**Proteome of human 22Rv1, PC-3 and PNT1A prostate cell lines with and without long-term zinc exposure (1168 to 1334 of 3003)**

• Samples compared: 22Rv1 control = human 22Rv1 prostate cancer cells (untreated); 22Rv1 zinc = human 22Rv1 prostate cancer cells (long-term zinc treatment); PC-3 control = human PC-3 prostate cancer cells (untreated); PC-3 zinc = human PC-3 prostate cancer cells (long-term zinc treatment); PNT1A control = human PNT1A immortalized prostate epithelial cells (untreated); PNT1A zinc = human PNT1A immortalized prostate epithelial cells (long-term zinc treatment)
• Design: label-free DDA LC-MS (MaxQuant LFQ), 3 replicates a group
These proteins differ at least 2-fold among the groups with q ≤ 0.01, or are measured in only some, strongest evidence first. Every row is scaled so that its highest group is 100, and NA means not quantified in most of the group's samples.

| Gene name | 22Rv1 control | 22Rv1 zinc | PC-3 control | PC-3 zinc | PNT1A control | PNT1A zinc |
| --- | --- | --- | --- | --- | --- | --- |
| PCK2 | 88 | 100 | 49 | 48 | 19 | 30 |
| FHL1 | NA | NA | 100 | 31 | 18 | 16 |
| NUCB1 | 43 | 69 | 25 | 30 | 100 | 58 |
| VPS36 | 83 | 78 | 24 | 26 | 100 | 55 |
| HAGH | 65 | 61 | 39 | 32 | 90 | 100 |
| CBR3 | 34 | 38 | 100 | 90 | 72 | 71 |
| CHTF18 | 86 | 82 | 27 | 37 | 100 | 91 |
| DPAGT1 | 33 | 29 | 100 | 88 | 25 | 32 |
| LMNB2 | 64 | 62 | 47 | 40 | 100 | 86 |
| GNAI1 | NA | 20 | NA | 21 | 100 | 96 |
| COPG1 | 61 | 64 | 90 | 100 | 41 | 39 |
| HEXB | 82 | 100 | 32 | 48 | 59 | 98 |
| PTCD1 | 100 | 95 | 56 | 57 | 34 | 47 |
| PACSIN3 | 25 | 37 | 54 | 100 | 27 | 12 |
| NAXE | 99 | 100 | 46 | 48 | 34 | 46 |
| METAP2 | 50 | 29 | 24 | 57 | 100 | 78 |
| GSTM2 | 37 | 33 | 55 | 29 | 100 | 46 |
| BAZ1B | 83 | 100 | 37 | 52 | 89 | 77 |
| LLGL1 | 31 | 39 | 30 | 38 | 100 | 69 |
| FUBP3 | 60 | 60 | 52 | 42 | 100 | 87 |
| PRDX3 | 100 | 99 | 47 | 44 | 38 | 42 |
| FTH1 | 17 | 75 | 45 | 100 | 29 | 18 |
| MAP7D1 | 21 | 23 | 51 | 63 | 73 | 100 |
| AGAP3 | 100 | 83 | 33 | 26 | 37 | 40 |
| HIBADH | 99 | 100 | 51 | 82 | 30 | 43 |
| SDF2L1 | 58 | 100 | 24 | 29 | 27 | 41 |
| COASY | 81 | 100 | 39 | 61 | 39 | 35 |
| TBC1D9B | 21 | 32 | 22 | 23 | 45 | 100 |
| AKAP13 | 22 | 15 | 100 | 12 | 61 | 44 |
| UBR7 | 54 | 45 | 37 | 19 | 71 | 100 |
| LAPTM4A | 5 | 100 | 7 | NA | 12 | 9 |
| SLC12A4 | 9 | 25 | 35 | 25 | 100 | 56 |
| PCYT2 | 100 | 59 | 31 | 20 | 27 | 58 |
| EIF2S2 | 41 | 45 | 95 | 100 | 53 | 53 |
| CSE1L | 41 | 41 | 59 | 62 | 81 | 100 |
| ATP5F1C | 100 | 96 | 59 | 54 | 34 | 39 |
| PPP3CA | 80 | 100 | 40 | 37 | 49 | 34 |
| TMEM256 | 65 | 100 | 25 | 27 | 30 | 60 |
| SLC25A4 | 100 | 100 | 56 | 57 | 36 | 30 |
| GOPC | 45 | 42 | 26 | 100 | 46 | 42 |
| ENOPH1 | 100 | 97 | 37 | 36 | 57 | 47 |
| UPP1 | NA | 14 | 27 | 100 | 24 | 49 |
| TOP2A | 22 | 23 | 18 | 28 | 88 | 100 |
| EIF2D | 28 | 30 | 100 | 55 | 37 | 41 |
| ST3GAL1 | 50 | 100 | 37 | 19 | NA | NA |
| DPP9 | 36 | 35 | 100 | 73 | 60 | 70 |
| PCNA | 72 | 62 | 28 | 35 | 94 | 100 |
| THNSL1 | 73 | 100 | 24 | 25 | NA | NA |
| CNTNAP1 | 27 | NA | 22 | 5 | 100 | 18 |
| TIMM10 | 27 | 35 | 79 | 100 | 21 | 30 |
| GAPVD1 | 39 | 45 | 41 | 43 | 100 | 85 |
| RFC3 | 63 | 62 | 30 | 33 | 100 | 84 |
| LARS2 | 92 | 100 | 59 | 46 | 37 | 36 |
| GET3 | 42 | 47 | 92 | 72 | 100 | 74 |
| CSNK2A2 | 39 | 51 | 100 | 70 | 88 | 95 |
| HSD17B4 | 92 | 100 | 32 | 38 | 57 | 56 |
| STAT6 | 99 | 39 | 100 | 76 | 67 | 22 |
| SFXN1 | 53 | 52 | 44 | 38 | 71 | 100 |
| OSBPL1A | 36 | 38 | 100 | 56 | 15 | 19 |
| PPIH | 54 | 58 | 39 | 35 | 84 | 100 |
| DDX46 | 62 | 57 | 42 | 40 | 100 | 96 |
| HNRNPA0 | 91 | 76 | 39 | 40 | 100 | 89 |
| DNPH1 | 84 | 100 | 42 | 33 | 29 | 41 |
| PGAM5 | 100 | 100 | 48 | 47 | 45 | 35 |
| GALNT7 | 19 | 18 | 11 | 30 | 100 | 30 |
| TANC1 | 11 | NA | 24 | 100 | NA | 12 |
| SOD2 | 15 | 16 | 19 | 59 | 100 | 19 |
| STAG1 | 98 | 82 | 30 | 19 | 75 | 100 |
| RAB5B | 100 | 89 | 39 | 44 | 45 | 34 |
| CZIB | 34 | 36 | 46 | 47 | 100 | 94 |
| AKAP9 | 100 | 9 | 6 | 14 | 17 | 15 |
| LEMD3 | 100 | 82 | 50 | 94 | 45 | 32 |
| RHOT2 | 98 | 100 | 33 | 32 | 76 | 66 |
| DYNC1H1 | 47 | 46 | 100 | 99 | 60 | 75 |
| TRIP13 | 31 | 39 | 38 | 46 | 100 | 73 |
| HSPD1 | 95 | 100 | 50 | 61 | 37 | 60 |
| VPS25 | 82 | 75 | 29 | 43 | 100 | 75 |
| MED25 | 32 | 28 | 39 | 28 | 100 | 69 |
| LARS1 | 45 | 54 | 95 | 100 | 44 | 48 |
| PLPP3 | 17 | 19 | 100 | NA | 29 | NA |
| GOLGA2 | 89 | 100 | 35 | 67 | 66 | 47 |
| CAD | 44 | 57 | 100 | 96 | 37 | 40 |
| CCDC134 | 30 | 29 | NA | 16 | 100 | 97 |
| HAT1 | 57 | 49 | 24 | 29 | 73 | 100 |
| HMGN2 | 72 | 100 | 26 | 12 | 37 | 33 |
| LIPA | 42 | 75 | 26 | 70 | 27 | 100 |
| CLGN | 65 | 66 | 100 | 60 | 76 | 22 |
| ACP6 | 11 | 34 | 100 | 29 | 13 | NA |
| LGALS3BP | NA | NA | 23 | 15 | 77 | 100 |
| ERCC6L | 19 | 35 | 100 | 65 | 85 | 100 |
| NDUFAB1 | 75 | 100 | 34 | 44 | 45 | 49 |
| HMMR | 21 | 10 | 9 | 59 | 44 | 100 |
| PUS1 | 100 | 100 | 63 | 90 | 33 | 35 |
| DHFR | 25 | 32 | NA | NA | 100 | 61 |
| PDIA6 | 69 | 75 | 100 | 90 | 42 | 58 |
| TSNAX | 38 | 36 | 74 | 84 | 100 | 84 |
| INPP1 | NA | NA | 36 | 31 | 99 | 100 |
| SH3GL1 | 40 | 45 | 62 | 44 | 100 | 94 |
| ATP2C1 | 99 | 100 | 44 | 79 | 33 | 35 |
| FIS1 | 100 | 85 | 20 | 57 | 23 | 53 |
| FAM111B | 100 | 59 | NA | NA | 30 | 24 |
| MAPRE2 | 45 | 100 | 19 | NA | 56 | 26 |
| TBCD | 79 | 100 | 70 | 31 | 59 | 76 |
| POMK | 100 | 73 | 25 | 29 | 54 | 33 |
| TXN2 | 100 | 94 | 37 | 26 | 62 | 52 |
| USO1 | 97 | 100 | 77 | 94 | 59 | 41 |
| KIAA1217 | 20 | NA | 57 | 63 | 88 | 100 |
| PHIP | 100 | 66 | 45 | 26 | 62 | 50 |
| JUP | 91 | 100 | 35 | 51 | 46 | 29 |
| ASCC2 | 29 | 23 | 53 | 60 | 80 | 100 |
| NUB1 | 34 | 19 | 18 | 44 | 100 | 91 |
| ARL8B | 50 | 41 | 100 | 76 | 30 | 29 |
| PLOD1 | 32 | 49 | 100 | 56 | 54 | 66 |
| TGFB1 | NA | 100 | NA | 15 | 7 | 6 |
| ALDH4A1 | 97 | 100 | 42 | 54 | 27 | 42 |
| EED | 51 | 58 | 19 | 25 | 68 | 100 |
| DPYSL2 | 100 | 78 | 39 | 35 | 39 | 44 |
| NADSYN1 | 44 | 50 | 100 | 93 | 22 | 46 |
| SEPTIN2 | 43 | 41 | 67 | 57 | 97 | 100 |
| PNPO | 75 | 96 | 100 | 66 | 37 | 45 |
| DAGLB | 25 | 41 | 86 | 84 | 78 | 100 |
| GTF2F1 | 49 | 40 | 78 | 100 | 51 | 37 |
| UAP1L1 | 78 | 100 | 17 | NA | 43 | 19 |
| LGALS3 | NA | NA | 35 | 100 | 55 | 54 |
| MYL12A/MYL12B | 35 | 31 | 43 | 60 | 94 | 100 |
| WASL | 18 | 28 | 19 | 33 | 100 | 67 |
| ELMO2 | NA | NA | 100 | 33 | 55 | 50 |
| BYSL | 48 | 55 | 83 | 100 | 38 | 46 |
| PLCH1 | 100 | 27 | 16 | 24 | 28 | 8 |
| STOML2 | 66 | 100 | 34 | 33 | 34 | 37 |
| PRKAR1A | 24 | 63 | 100 | 36 | 59 | 58 |
| XPNPEP1 | 78 | 100 | 58 | 46 | 37 | 50 |
| IDE | 37 | 49 | 81 | 78 | 76 | 100 |
| PMPCA | 79 | 100 | 42 | 46 | 41 | 61 |
| LDLR | NA | 100 | 31 | NA | NA | 7 |
| SAE1 | 59 | 49 | 47 | 38 | 86 | 100 |
| PTPN2 | 36 | 34 | 81 | 100 | 85 | 83 |
| MPI | 73 | 63 | 100 | 38 | 24 | 56 |
| RALGAPB | 100 | 49 | 58 | 44 | 27 | 39 |
| DPP3 | 47 | 41 | 91 | 100 | 68 | 63 |
| CYC1 | 100 | 99 | 70 | 61 | 38 | 37 |
| SH3BP5L | 25 | 32 | 100 | 65 | 25 | 21 |
| HINT3 | 100 | 76 | 33 | 27 | 44 | 29 |
| POLE | 44 | 25 | 20 | 21 | 78 | 100 |
| GAK | 36 | 40 | 27 | 43 | 100 | 71 |
| CTSL | NA | 100 | 19 | 15 | 12 | 18 |
| GTF2I | 100 | 68 | 34 | 35 | 82 | 90 |
| P3H2 | 11 | NA | NA | NA | 53 | 100 |
| SKIC2 | 35 | 36 | 100 | 74 | 84 | 68 |
| POP1 | 55 | 73 | 100 | 83 | 45 | 34 |
| SDHAF2 | NA | NA | 16 | 14 | 87 | 100 |
| ABHD16A | 95 | 100 | 30 | 45 | 59 | 65 |
| POLB | 100 | 72 | 43 | 27 | 53 | 35 |
| LIMD1 | 100 | 85 | 81 | 85 | 32 | 28 |
| PHPT1 | 47 | 100 | 30 | 22 | 96 | 50 |
| MARCKSL1 | 100 | 74 | 60 | 38 | 27 | 15 |
| CCAR2 | 100 | 69 | 41 | 41 | 75 | 63 |
| NDUFS1 | 92 | 100 | 33 | 52 | 46 | 40 |
| PRORP | 37 | 26 | 52 | 89 | 61 | 100 |
| OSBPL10 | 40 | 25 | 100 | 84 | 70 | 74 |
| RDH13 | 100 | 79 | 62 | 62 | 36 | 32 |
| PDPR | 35 | 39 | 91 | 56 | 96 | 100 |
| RAN | 50 | 39 | 100 | 76 | 55 | 55 |
| RFC5 | 57 | 49 | 32 | 31 | 100 | 83 |
| KIFBP | 68 | 66 | 85 | 100 | 24 | 51 |
| SAPCD2 | 57 | 24 | 18 | 72 | 100 | 76 |
| VAMP7 | 28 | 57 | 100 | 61 | 35 | 42 |